Title: Low molecular weight serum proteins in healthy people and gastric carcinoma patients before and after surgery

Serum from healthy controls and from gastric carcinoma patients, sampled before and after surgical resection of the tumour, was depleted of large, abundant proteins by acetonitrile precipitation or ultrafiltration to enrich the low molecular weight fraction. The peptides were then quantified by data-independent acquisition against a spectral library built for this fraction. Low molecular weight serum proteins include cytokines, hormones, acute-phase reactants and fragments of larger proteins that are otherwise masked by albumin and immunoglobulins.

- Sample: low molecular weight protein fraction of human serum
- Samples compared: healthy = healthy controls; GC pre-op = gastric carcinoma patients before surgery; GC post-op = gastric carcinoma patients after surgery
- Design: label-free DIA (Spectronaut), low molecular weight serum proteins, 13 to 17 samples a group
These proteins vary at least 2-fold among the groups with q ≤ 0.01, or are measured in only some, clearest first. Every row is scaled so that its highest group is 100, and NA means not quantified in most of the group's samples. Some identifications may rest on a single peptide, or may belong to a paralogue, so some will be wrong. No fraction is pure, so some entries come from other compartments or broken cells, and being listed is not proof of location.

- SAA1 Serum amyloid A-1 protein [P0DJI8] | healthy = 2, GC pre-op = 3, GC post-op = 100
- SAA2 Serum amyloid A-2 protein [P0DJI9] | healthy = 1, GC pre-op = 2, GC post-op = 100
- LBP Lipopolysaccharide-binding protein [P18428] | healthy = 11, GC pre-op = 24, GC post-op = 100
- LRG1 Leucine-rich alpha-2-glycoprotein [P02750] | healthy = 32, GC pre-op = 47, GC post-op = 100
- PRDX2 Peroxiredoxin-2 [P32119] | healthy = 100, GC pre-op = 15, GC post-op = 34
- CA1 Carbonic anhydrase 1 [P00915] | healthy = 100, GC pre-op = 18, GC post-op = 34
- IGHM Immunoglobulin heavy constant mu [P01871] | healthy = 100, GC pre-op = 24, GC post-op = 30
- MAN1A1 Mannosyl-oligosaccharide 1,2-alpha-mannosidase IA [P33908] | healthy = 22, GC pre-op = 51, GC post-op = 100
- SERPINA10 Protein Z-dependent protease inhibitor [Q9UK55] | healthy = 32, GC pre-op = 55, GC post-op = 100
- SERPINA3 Alpha-1-antichymotrypsin [P01011] | healthy = 36, GC pre-op = 57, GC post-op = 100
- C4BPA C4b-binding protein alpha chain [P04003] | healthy = 100, GC pre-op = 40, GC post-op = 31
- CTSD Cathepsin D [P07339] | healthy = 37, GC pre-op = 55, GC post-op = 100
- APOA4 Apolipoprotein A-IV [P06727] | healthy = 100, GC pre-op = 91, GC post-op = 41
- IGHG1 Immunoglobulin heavy constant gamma 1 [P01857] | healthy = 100, GC pre-op = 46, GC post-op = 43
- IGHG3 Immunoglobulin heavy constant gamma 3 [P01860] | healthy = 100, GC pre-op = 52, GC post-op = 45
- ACTB/ACTG1 Actin, cytoplasmic 1 [P60709] | healthy = 43, GC pre-op = 46, GC post-op = 100
- PRTN3 Myeloblastin [P24158] | healthy = 39, GC pre-op = 52, GC post-op = 100
- APMAP Adipocyte plasma membrane-associated protein [Q9HDC9] | healthy = 47, GC pre-op = 100, GC post-op = 92
- IGFBP2 Insulin-like growth factor-binding protein 2 [P18065] | healthy = 35, GC pre-op = 97, GC post-op = 100
- F9 Coagulation factor IX [P00740] | healthy = 37, GC pre-op = 54, GC post-op = 100
- C2 Complement C2 [P06681] | healthy = 48, GC pre-op = 85, GC post-op = 100
- C9 Complement component C9 [P02748] | healthy = 48, GC pre-op = 74, GC post-op = 100
- C4B Complement C4-B [P0C0L5] | healthy = 49, GC pre-op = 69, GC post-op = 100
- IGKV2-40/IGKV2D-40 Immunoglobulin kappa variable 2-40 [A0A087WW87] | healthy = 100, GC pre-op = 65, GC post-op = 49
- IGLV1-40 Immunoglobulin lambda variable 1-40 [P01703] | healthy = 42, GC pre-op = 63, GC post-op = 100
- RBP4 Retinol-binding protein 4 [P02753] | healthy = 100, GC pre-op = 73, GC post-op = 46
- ACTA2/ACTG2 Actin, aortic smooth muscle [P62736] | healthy = 48, GC pre-op = 51, GC post-op = 100
- ISLR Immunoglobulin superfamily containing leucine-rich repeat protein [O14498] | healthy = 100, GC pre-op = 83, GC post-op = 48
- COL1A1 Collagen alpha-1(I) chain [P02452] | healthy = 100, GC pre-op = 99, GC post-op = 48

Serum amyloid A-1 and A-2, lipopolysaccharide-binding protein, leucine-rich alpha-2-glycoprotein and alpha-1-antichymotrypsin all peak after surgery, a hepatic acute-phase signature of the kind expected after major abdominal surgery rather than a tumour-specific signal. Peroxiredoxin-2 and carbonic anhydrase 1, both abundant red blood cell proteins, are highest in the healthy controls, which more likely reflects greater haemolysis in those sera than a biological difference.